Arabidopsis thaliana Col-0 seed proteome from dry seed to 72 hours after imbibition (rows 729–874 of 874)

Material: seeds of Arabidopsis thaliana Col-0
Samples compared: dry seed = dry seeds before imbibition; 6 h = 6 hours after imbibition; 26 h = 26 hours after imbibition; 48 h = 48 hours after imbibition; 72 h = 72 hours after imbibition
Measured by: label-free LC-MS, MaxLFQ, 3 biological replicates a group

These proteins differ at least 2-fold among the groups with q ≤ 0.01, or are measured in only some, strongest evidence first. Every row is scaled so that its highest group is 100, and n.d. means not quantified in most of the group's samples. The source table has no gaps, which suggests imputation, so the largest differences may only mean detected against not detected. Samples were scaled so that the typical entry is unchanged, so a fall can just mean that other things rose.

{"symbol": "MMI9.18", "name": "Plant invertase/pectin methylesterase inhibitor superfamily protein", "dry seed": 19, "6 h": 23, "26 h": 72, "48 h": 100, "72 h": 85}
{"symbol": "AT1G66070", "name": "Eukaryotic translation initiation factor 3 subunit J", "dry seed": 70, "6 h": 100, "26 h": 83, "48 h": 77, "72 h": 16}
{"symbol": "AT3G05190", "name": "Branched-chain-amino-acid aminotransferase-like protein 1", "dry seed": 97, "6 h": 100, "26 h": 64, "48 h": 50, "72 h": 27}
{"symbol": "HSP26.5", "name": "26.5 kDa heat shock protein, mitochondrial", "dry seed": 39, "6 h": 100, "26 h": 32, "48 h": 23, "72 h": 20}
{"symbol": "RPS3AA", "name": "Small ribosomal subunit protein eS1z", "dry seed": 67, "6 h": 56, "26 h": 89, "48 h": 100, "72 h": 43}
{"symbol": "CSD2", "name": "Superoxide dismutase [Cu-Zn] 2, chloroplastic", "dry seed": 37, "6 h": 33, "26 h": 16, "48 h": 19, "72 h": 100}
{"symbol": "SAHH1", "name": "Adenosylhomocysteinase 1", "dry seed": 100, "6 h": 82, "26 h": 84, "48 h": 75, "72 h": 47}
{"symbol": "NFD2", "name": "Protein NUCLEAR FUSION DEFECTIVE 2", "dry seed": 100, "6 h": 84, "26 h": 30, "48 h": 29, "72 h": 21}
{"symbol": "AT5G65720", "name": "Cysteine desulfurase, mitochondrial", "dry seed": 54, "6 h": 43, "26 h": 57, "48 h": 100, "72 h": 24}
{"symbol": "RFC3", "name": "Protein REGULATOR OF FATTY ACID COMPOSITION 3, chloroplastic", "dry seed": 36, "6 h": 30, "26 h": 23, "48 h": 66, "72 h": 100}
{"symbol": "ACX2", "name": "Acyl-coenzyme A oxidase 2, peroxisomal", "dry seed": 43, "6 h": 22, "26 h": 78, "48 h": 100, "72 h": 32}
{"symbol": "CP12-1", "name": "Calvin cycle protein CP12-1, chloroplastic", "dry seed": 17, "6 h": 37, "26 h": 17, "48 h": 19, "72 h": 100}
{"symbol": "HOP1", "name": "Hsp70-Hsp90 organizing protein 1", "dry seed": 31, "6 h": 23, "26 h": 19, "48 h": 90, "72 h": 100}
{"symbol": "AT5G15230", "name": "Gibberellin-regulated protein 4", "dry seed": 54, "6 h": 66, "26 h": 62, "48 h": 21, "72 h": 100}
{"symbol": "GAPA1", "name": "Glyceraldehyde-3-phosphate dehydrogenase GAPA1, chloroplastic", "dry seed": 94, "6 h": 100, "26 h": 65, "48 h": 48, "72 h": 93}
{"symbol": "RPL8C", "name": "Large ribosomal subunit protein uL2x", "dry seed": 59, "6 h": 46, "26 h": 76, "48 h": 100, "72 h": 79}
{"symbol": "RANBP1A", "name": "Ran-binding protein 1 homolog a", "dry seed": 18, "6 h": 30, "26 h": 23, "48 h": 37, "72 h": 100}
{"symbol": "XTH19", "name": "Xyloglucan endotransglucosylase/hydrolase protein 19", "dry seed": 21, "6 h": 22, "26 h": 20, "48 h": 100, "72 h": 95}
{"symbol": "RPS6B", "name": "Small ribosomal subunit protein eS6y", "dry seed": 47, "6 h": 46, "26 h": 83, "48 h": 100, "72 h": 70}
{"symbol": "HSP17.6C", "name": "17.6 kDa class I heat shock protein 3", "dry seed": 69, "6 h": 100, "26 h": 79, "48 h": 38, "72 h": 17}
{"symbol": "RFNR1", "name": "Ferredoxin--NADP reductase, root isozyme 1, chloroplastic", "dry seed": 17, "6 h": 17, "26 h": 100, "48 h": 65, "72 h": 68}
{"symbol": "ARP1", "name": "Large ribosomal subunit protein uL3z", "dry seed": 55, "6 h": 49, "26 h": 97, "48 h": 100, "72 h": 61}
{"symbol": "LAP1", "name": "Leucine aminopeptidase 1", "dry seed": 100, "6 h": 88, "26 h": 79, "48 h": 64, "72 h": 44}
{"symbol": "At1g29880", "name": "Glycine--tRNA ligase, mitochondrial 1", "dry seed": 98, "6 h": 100, "26 h": 87, "48 h": 65, "72 h": 39}
{"symbol": "At2g34040", "name": "Apoptosis inhibitory protein 5 (API5)", "dry seed": 91, "6 h": 100, "26 h": 80, "48 h": 50, "72 h": 33}
{"symbol": "AT3G23490", "name": "Cyanate hydratase", "dry seed": 88, "6 h": 100, "26 h": 44, "48 h": 25, "72 h": 43}
{"symbol": "F2A19.140", "name": "AT3g61540/F2A19_140", "dry seed": 95, "6 h": 100, "26 h": 74, "48 h": 30, "72 h": 24}
{"symbol": "LSM7", "name": "Sm-like protein LSM7", "dry seed": 36, "6 h": 35, "26 h": 25, "48 h": 18, "72 h": 100}
{"symbol": "T19K24.17", "name": "Molybdenum cofactor sulfurase family protein", "dry seed": 100, "6 h": 90, "26 h": 51, "48 h": 23, "72 h": 20}
{"symbol": "GLDP2", "name": "Glycine dehydrogenase (decarboxylating) 2, mitochondrial", "dry seed": 18, "6 h": 19, "26 h": 96, "48 h": 100, "72 h": 64}
{"symbol": "At5g47190", "name": "Large ribosomal subunit protein bL19cy", "dry seed": 29, "6 h": 47, "26 h": 21, "48 h": 23, "72 h": 100}
{"symbol": "CYP20-1", "name": "Peptidyl-prolyl cis-trans isomerase CYP20-1", "dry seed": 100, "6 h": 36, "26 h": 23, "48 h": 34, "72 h": 23}
{"symbol": "LTP2", "name": "Non-specific lipid-transfer protein 2", "dry seed": 98, "6 h": 100, "26 h": 94, "48 h": 60, "72 h": 46}
{"symbol": "EIF4B3", "name": "Eukaryotic translation initiation factor 4B3", "dry seed": 34, "6 h": 30, "26 h": 83, "48 h": 100, "72 h": 54}
{"symbol": "RPL8A", "name": "Large ribosomal subunit protein uL2z", "dry seed": 47, "6 h": 42, "26 h": 68, "48 h": 100, "72 h": 59}
{"symbol": "PROC1", "name": "Pyrroline-5-carboxylate reductase", "dry seed": 29, "6 h": 51, "26 h": 19, "48 h": 72, "72 h": 100}
{"symbol": "RPS27AC", "name": "Ubiquitin-ribosomal protein eS31x fusion protein", "dry seed": 39, "6 h": 39, "26 h": 46, "48 h": 79, "72 h": 100}
{"symbol": "At5g11420", "name": "BIIDXI-like protein At5g11420", "dry seed": 43, "6 h": 26, "26 h": 100, "48 h": 59, "72 h": 21}
{"symbol": "PPA6", "name": "Soluble inorganic pyrophosphatase 6, chloroplastic", "dry seed": 56, "6 h": 47, "26 h": 48, "48 h": 20, "72 h": 100}
{"symbol": "RPL14B", "name": "Large ribosomal subunit protein eL14y", "dry seed": 61, "6 h": 46, "26 h": 49, "48 h": 65, "72 h": 100}
{"symbol": "RPS23B", "name": "Small ribosomal subunit protein uS12y", "dry seed": 46, "6 h": 39, "26 h": 58, "48 h": 100, "72 h": 59}
{"symbol": "RH53", "name": "DEAD-box ATP-dependent RNA helicase 53, mitochondrial", "dry seed": 25, "6 h": 28, "26 h": 100, "48 h": 84, "72 h": 18}
{"symbol": "GLX2-2", "name": "Hydroxyacylglutathione hydrolase cytoplasmic", "dry seed": 44, "6 h": 100, "26 h": 65, "48 h": 29, "72 h": 20}
{"symbol": "AT3G52140", "name": "Clustered mitochondria protein homolog", "dry seed": 89, "6 h": 68, "26 h": 83, "48 h": 100, "72 h": 20}
{"symbol": "FOLD4", "name": "Bifunctional protein FolD 4, chloroplastic", "dry seed": 100, "6 h": 53, "26 h": 46, "48 h": 26, "72 h": 18}
{"symbol": "At5g52840", "name": "Probable NADH dehydrogenase [ubiquinone] 1 alpha subcomplex subunit 5, mitochondrial", "dry seed": 100, "6 h": 95, "26 h": 80, "48 h": 50, "72 h": 28}
{"symbol": "TIF3A1", "name": "Eukaryotic translation initiation factor 3 subunit A", "dry seed": 36, "6 h": 49, "26 h": 100, "48 h": 75, "72 h": 36}
{"symbol": "IMPA2", "name": "Importin subunit alpha-2", "dry seed": 80, "6 h": 77, "26 h": 100, "48 h": 68, "72 h": 44}
{"symbol": "CCT3", "name": "T-complex protein 1 subunit gamma", "dry seed": 74, "6 h": 71, "26 h": 100, "48 h": 90, "72 h": 33}
{"symbol": "RPS17B", "name": "Small ribosomal subunit protein eS17y", "dry seed": 63, "6 h": 45, "26 h": 60, "48 h": 88, "72 h": 100}
{"symbol": "LHCB6", "name": "Chlorophyll a-b binding protein, chloroplastic", "dry seed": 25, "6 h": 56, "26 h": 66, "48 h": 22, "72 h": 100}
{"symbol": "At1g04850", "name": "F13M7.16 protein", "dry seed": 31, "6 h": 30, "26 h": 22, "48 h": 24, "72 h": 100}
{"symbol": "RPL18AB", "name": "Large ribosomal subunit protein eL20y", "dry seed": 77, "6 h": 53, "26 h": 100, "48 h": 91, "72 h": 48}
{"symbol": "RPL4A", "name": "Large ribosomal subunit protein uL4z", "dry seed": 60, "6 h": 48, "26 h": 79, "48 h": 100, "72 h": 70}
{"symbol": "DOG1", "name": "Protein DELAY OF GERMINATION 1", "dry seed": 100, "6 h": 84, "26 h": 58, "48 h": 23, "72 h": 24}
{"symbol": "AKR4C8", "name": "Aldo-keto reductase family 4 member C8", "dry seed": 81, "6 h": 100, "26 h": 63, "48 h": 27, "72 h": 28}
{"symbol": "RPN2A", "name": "26S proteasome non-ATPase regulatory subunit 1 homolog A", "dry seed": 100, "6 h": 90, "26 h": 94, "48 h": 66, "72 h": 22}
{"symbol": "PGD3", "name": "6-phosphogluconate dehydrogenase, decarboxylating 3, chloroplastic", "dry seed": 100, "6 h": 52, "26 h": 25, "48 h": 97, "72 h": 26}
{"symbol": "DRP2A", "name": "Dynamin-2A", "dry seed": 41, "6 h": 40, "26 h": 21, "48 h": 100, "72 h": 79}
{"symbol": "RPN1A", "name": "26S proteasome non-ATPase regulatory subunit 2 homolog A", "dry seed": 92, "6 h": 90, "26 h": 100, "48 h": 88, "72 h": 21}
{"symbol": "At4g24830", "name": "Argininosuccinate synthase, chloroplastic", "dry seed": 100, "6 h": 89, "26 h": 98, "48 h": 78, "72 h": 41}
{"symbol": "CYP83B1", "name": "Cytochrome P450 83B1", "dry seed": 100, "6 h": 42, "26 h": 75, "48 h": 87, "72 h": 23}
{"symbol": "NAA15", "name": "N-terminal acetyltransferase A complex auxiliary subunit NAA15", "dry seed": 38, "6 h": 20, "26 h": 100, "48 h": 59, "72 h": 43}
{"symbol": "AGAL3", "name": "Alpha-galactosidase 3", "dry seed": 100, "6 h": 97, "26 h": 84, "48 h": 54, "72 h": 44}
{"symbol": "AT1G56190", "name": "Phosphoglycerate kinase", "dry seed": 51, "6 h": 42, "26 h": 25, "48 h": 52, "72 h": 100}
{"symbol": "At3g52300", "name": "ATP synthase subunit d, mitochondrial", "dry seed": 21, "6 h": 26, "26 h": 28, "48 h": 81, "72 h": 100}
{"symbol": "DJA5", "name": "AT4g39960/T5J17_130", "dry seed": 100, "6 h": 62, "26 h": 23, "48 h": 36, "72 h": 89}
{"symbol": "At4g01700", "name": "At4g01700", "dry seed": 22, "6 h": 30, "26 h": 22, "48 h": 100, "72 h": 86}
{"symbol": "At2g25280", "name": "AmmeMemoRadiSam system protein B", "dry seed": 100, "6 h": 98, "26 h": 68, "48 h": 26, "72 h": 26}
{"symbol": "RPL17A", "name": "Large ribosomal subunit protein uL22z", "dry seed": 58, "6 h": 49, "26 h": 55, "48 h": 100, "72 h": 87}
{"symbol": "PBC1", "name": "Proteasome subunit beta type-3-A", "dry seed": 92, "6 h": 100, "26 h": 65, "48 h": 48, "72 h": 36}
{"symbol": "MAJ23.90", "name": "AT5g10730/MAJ23_90", "dry seed": 55, "6 h": 89, "26 h": 100, "48 h": 63, "72 h": 21}
{"symbol": "TSN2", "name": "Ribonuclease TUDOR 2", "dry seed": 100, "6 h": 100, "26 h": 70, "48 h": 72, "72 h": 49}
{"symbol": "At3g02760", "name": "Histidine--tRNA ligase, cytoplasmic", "dry seed": 56, "6 h": 100, "26 h": 98, "48 h": 62, "72 h": 21}
{"symbol": "CCT7", "name": "T-complex protein 1 subunit eta", "dry seed": 77, "6 h": 87, "26 h": 100, "48 h": 92, "72 h": 37}
{"symbol": "At3g15020", "name": "Malate dehydrogenase 2, mitochondrial", "dry seed": 61, "6 h": 100, "26 h": 85, "48 h": 57, "72 h": 26}
{"symbol": "AT2G34470", "name": "Urease accessory protein G", "dry seed": 25, "6 h": 53, "26 h": 42, "48 h": 89, "72 h": 100}
{"symbol": "AT5G11200", "name": "DEAD-box ATP-dependent RNA helicase 56", "dry seed": 75, "6 h": 82, "26 h": 100, "48 h": 92, "72 h": 45}
{"symbol": "IMPA1", "name": "Importin subunit alpha-1", "dry seed": 100, "6 h": 85, "26 h": 92, "48 h": 36, "72 h": 37}
{"symbol": "MPPbeta", "name": "Probable mitochondrial-processing peptidase subunit beta, mitochondrial", "dry seed": 38, "6 h": 32, "26 h": 44, "48 h": 100, "72 h": 73}
{"symbol": "At2g43770", "name": "At2g43770", "dry seed": 32, "6 h": 25, "26 h": 30, "48 h": 100, "72 h": 76}
{"symbol": "RPL10A", "name": "Large ribosomal subunit protein uL16z", "dry seed": 55, "6 h": 53, "26 h": 100, "48 h": 100, "72 h": 35}
{"symbol": "RPN9B", "name": "26S proteasome non-ATPase regulatory subunit 13 homolog B", "dry seed": 83, "6 h": 43, "26 h": 100, "48 h": 72, "72 h": 34}
{"symbol": "PDIL1-3", "name": "Protein disulfide isomerase-like 1-3", "dry seed": 48, "6 h": 25, "26 h": 34, "48 h": 97, "72 h": 100}
{"symbol": "TSBTYPE2", "name": "tryptophan synthase", "dry seed": 85, "6 h": 100, "26 h": 89, "48 h": 55, "72 h": 43}
{"symbol": "ERF1-3", "name": "Eukaryotic peptide chain release factor subunit 1-3", "dry seed": 30, "6 h": 29, "26 h": 56, "48 h": 100, "72 h": 99}
{"symbol": "At5g66530", "name": "glucose-6-phosphate 1-epimerase", "dry seed": 85, "6 h": 100, "26 h": 60, "48 h": 37, "72 h": 49}
{"symbol": "FRO1", "name": "NADH dehydrogenase [ubiquinone] iron-sulfur protein 4, mitochondrial", "dry seed": 40, "6 h": 30, "26 h": 31, "48 h": 24, "72 h": 100}
{"symbol": "TUBA3", "name": "Tubulin alpha-3 chain", "dry seed": 30, "6 h": 55, "26 h": 84, "48 h": 100, "72 h": 49}
{"symbol": "HSP90-6", "name": "Heat shock protein 90-6, mitochondrial", "dry seed": 32, "6 h": 36, "26 h": 89, "48 h": 100, "72 h": 52}
{"symbol": "UVR8", "name": "Ultraviolet-B receptor UVR8", "dry seed": 100, "6 h": 89, "26 h": 72, "48 h": 38, "72 h": 36}
{"symbol": "At1g78850", "name": "EP1-like glycoprotein 3", "dry seed": 61, "6 h": 68, "26 h": 56, "48 h": 28, "72 h": 100}
{"symbol": "SPDSYN1", "name": "Spermidine synthase 1", "dry seed": 71, "6 h": 74, "26 h": 100, "48 h": 79, "72 h": 44}
{"symbol": "SCPL25", "name": "Serine carboxypeptidase-like 25", "dry seed": 30, "6 h": 70, "26 h": 43, "48 h": 31, "72 h": 100}
{"symbol": "PBA1", "name": "Proteasome subunit beta type-6", "dry seed": 57, "6 h": 49, "26 h": 41, "48 h": 57, "72 h": 100}
{"symbol": "AT5G47720", "name": "Probable acetyl-CoA acetyltransferase, cytosolic 2", "dry seed": 100, "6 h": 86, "26 h": 72, "48 h": 43, "72 h": 25}
{"symbol": "RHM1", "name": "Trifunctional UDP-glucose 4,6-dehydratase/UDP-4-keto-6-deoxy-D-glucose 3,5-epimerase/UDP-4-keto-L-rhamnose-reductase RHM1", "dry seed": 28, "6 h": 32, "26 h": 25, "48 h": 100, "72 h": 53}
{"symbol": "STR16", "name": "Thiosulfate sulfurtransferase 16, chloroplastic", "dry seed": 93, "6 h": 100, "26 h": 96, "48 h": 39, "72 h": 52}
{"symbol": "RPS5A", "name": "Small ribosomal subunit protein uS7z", "dry seed": 100, "6 h": 66, "26 h": 87, "48 h": 83, "72 h": 37}
{"symbol": "CLPR2", "name": "ATP-dependent Clp protease proteolytic subunit-related protein 2, chloroplastic", "dry seed": 35, "6 h": 56, "26 h": 28, "48 h": 100, "72 h": 93}
{"symbol": "At2g31390", "name": "Probable fructokinase-1", "dry seed": 40, "6 h": 42, "26 h": 68, "48 h": 100, "72 h": 89}
{"symbol": "At5g19440", "name": "At5g19440", "dry seed": 97, "6 h": 41, "26 h": 100, "48 h": 69, "72 h": 28}
{"symbol": "RPE", "name": "Ribulose-5-phosphate-3-epimerase, chloroplastic", "dry seed": 98, "6 h": 100, "26 h": 65, "48 h": 57, "72 h": 30}
{"symbol": "PATL1", "name": "Patellin-1", "dry seed": 50, "6 h": 41, "26 h": 30, "48 h": 27, "72 h": 100}
{"symbol": "At1g60710", "name": "Probable aldo-keto reductase 4", "dry seed": 91, "6 h": 100, "26 h": 82, "48 h": 46, "72 h": 49}
{"symbol": "AT5G08570", "name": "Pyruvate kinase", "dry seed": 100, "6 h": 94, "26 h": 81, "48 h": 58, "72 h": 39}
{"symbol": "At4g09670", "name": "Uncharacterized oxidoreductase At4g09670", "dry seed": 100, "6 h": 93, "26 h": 85, "48 h": 64, "72 h": 26}
{"symbol": "GDH2", "name": "Glutamate dehydrogenase 2", "dry seed": 84, "6 h": 100, "26 h": 77, "48 h": 67, "72 h": 36}
{"symbol": "RPL7B", "name": "Large ribosomal subunit protein uL30y", "dry seed": 98, "6 h": 73, "26 h": 100, "48 h": 86, "72 h": 46}
{"symbol": "AT1G50200", "name": "Alanine--tRNA ligase", "dry seed": 83, "6 h": 93, "26 h": 100, "48 h": 75, "72 h": 30}
{"symbol": "RABD2C", "name": "Ras-related protein RABD2c", "dry seed": 69, "6 h": 100, "26 h": 65, "48 h": 47, "72 h": 39}
{"symbol": "AT3G04920", "name": "40S ribosomal protein S24-1", "dry seed": 58, "6 h": 50, "26 h": 66, "48 h": 82, "72 h": 100}
{"symbol": "At1g75280", "name": "Isoflavone reductase homolog P3", "dry seed": 100, "6 h": 96, "26 h": 64, "48 h": 46, "72 h": 54}
{"symbol": "TL29", "name": "Thylakoid lumenal 29 kDa protein, chloroplastic", "dry seed": 100, "6 h": 91, "26 h": 49, "48 h": 39, "72 h": 100}
{"symbol": "AHB2", "name": "Anaerobic nitrite reductase AHB2", "dry seed": 33, "6 h": 61, "26 h": 41, "48 h": 95, "72 h": 100}
{"symbol": "RPL13AA", "name": "Large ribosomal subunit protein uL13z", "dry seed": 32, "6 h": 28, "26 h": 85, "48 h": 100, "72 h": 34}
{"symbol": "EMB2360", "name": "Glutathione reductase, chloroplastic", "dry seed": 100, "6 h": 85, "26 h": 74, "48 h": 38, "72 h": 42}
{"symbol": "ATEH1", "name": "soluble epoxide hydrolase", "dry seed": 100, "6 h": 94, "26 h": 69, "48 h": 54, "72 h": 32}
{"symbol": "AT2G24270", "name": "NADP-dependent glyceraldehyde-3-phosphate dehydrogenase", "dry seed": 100, "6 h": 75, "26 h": 48, "48 h": 54, "72 h": 37}
{"symbol": "MTHFR1", "name": "Methylenetetrahydrofolate reductase (NADH) 1", "dry seed": 29, "6 h": 28, "26 h": 32, "48 h": 69, "72 h": 100}
{"symbol": "At3g46030", "name": "Histone H2B.7", "dry seed": 33, "6 h": 35, "26 h": 33, "48 h": 81, "72 h": 100}
{"symbol": "AT2G30620", "name": "Histone H1.2", "dry seed": 84, "6 h": 100, "26 h": 91, "48 h": 53, "72 h": 40}
{"symbol": "MAP1A", "name": "Methionine aminopeptidase 1A", "dry seed": 95, "6 h": 70, "26 h": 49, "48 h": 100, "72 h": 30}
{"symbol": "NAGK", "name": "Acetylglutamate kinase, chloroplastic", "dry seed": 81, "6 h": 100, "26 h": 49, "48 h": 41, "72 h": 35}
{"symbol": "ADF1", "name": "Actin-depolymerizing factor 1", "dry seed": 31, "6 h": 63, "26 h": 38, "48 h": 100, "72 h": 33}
{"symbol": "At3g44620", "name": "acid phosphatase", "dry seed": 70, "6 h": 48, "26 h": 48, "48 h": 36, "72 h": 100}
{"symbol": "BOB1", "name": "Protein BOBBER 1", "dry seed": 59, "6 h": 31, "26 h": 32, "48 h": 85, "72 h": 100}
{"symbol": "AT4G14710", "name": "1,2-dihydroxy-3-keto-5-methylthiopentene dioxygenase", "dry seed": 89, "6 h": 100, "26 h": 59, "48 h": 48, "72 h": 41}
{"symbol": "EIF6-2", "name": "Eukaryotic translation initiation factor 6-2", "dry seed": 88, "6 h": 91, "26 h": 100, "48 h": 65, "72 h": 39}
{"symbol": "AT1G13060", "name": "Proteasome subunit beta type-5-A", "dry seed": 96, "6 h": 100, "26 h": 79, "48 h": 55, "72 h": 48}
{"symbol": "At1g47710", "name": "Serpin-ZX", "dry seed": 100, "6 h": 91, "26 h": 67, "48 h": 33, "72 h": 39}
{"symbol": "CARB", "name": "Carbamoyl phosphate synthase arginine-specific large chain, chloroplastic", "dry seed": 39, "6 h": 48, "26 h": 100, "48 h": 93, "72 h": 34}
{"symbol": "CCT2", "name": "T-complex protein 1 subunit beta", "dry seed": 73, "6 h": 67, "26 h": 100, "48 h": 62, "72 h": 45}
{"symbol": "PAE1", "name": "Proteasome subunit alpha type-5-A", "dry seed": 100, "6 h": 98, "26 h": 77, "48 h": 46, "72 h": 59}
{"symbol": "EBM", "name": "Mannosylglycoprotein endo-beta-mannosidase", "dry seed": 100, "6 h": 81, "26 h": 68, "48 h": 37, "72 h": 56}
{"symbol": "AT5G34940", "name": "Heparanase-like protein 3", "dry seed": 86, "6 h": 100, "26 h": 68, "48 h": 50, "72 h": 45}
{"symbol": "PBD2", "name": "Proteasome subunit beta type-2-B", "dry seed": 84, "6 h": 100, "26 h": 68, "48 h": 69, "72 h": 46}
{"symbol": "RPL10AA", "name": "Large ribosomal subunit protein uL1z", "dry seed": 62, "6 h": 45, "26 h": 70, "48 h": 100, "72 h": 76}
{"symbol": "NLP3", "name": "Omega-amidase, chloroplastic", "dry seed": 100, "6 h": 81, "26 h": 80, "48 h": 45, "72 h": 45}
{"symbol": "PDIL1-6", "name": "Protein disulfide isomerase-like 1-6", "dry seed": 100, "6 h": 93, "26 h": 91, "48 h": 60, "72 h": 47}
{"symbol": "RPL21E", "name": "Large ribosomal subunit protein eL21x/eL21w", "dry seed": 50, "6 h": 48, "26 h": 73, "48 h": 100, "72 h": 83}
{"symbol": "SAP1", "name": "Eukaryotic aspartyl protease family protein", "dry seed": 78, "6 h": 54, "26 h": 100, "48 h": 58, "72 h": 43}
{"symbol": "RPS10C", "name": "Small ribosomal subunit protein eS10x", "dry seed": 79, "6 h": 50, "26 h": 86, "48 h": 100, "72 h": 82}
{"symbol": "UPP", "name": "Uracil phosphoribosyltransferase, chloroplastic", "dry seed": 50, "6 h": 48, "26 h": 45, "48 h": 100, "72 h": 97}
{"symbol": "RPN12A", "name": "26S proteasome non-ATPase regulatory subunit 8 homolog A", "dry seed": 100, "6 h": 84, "26 h": 95, "48 h": 66, "72 h": 49}
{"symbol": "EIF(ISO)4G1", "name": "Eukaryotic translation initiation factor isoform 4G-1", "dry seed": 63, "6 h": 80, "26 h": 100, "48 h": 82, "72 h": 48}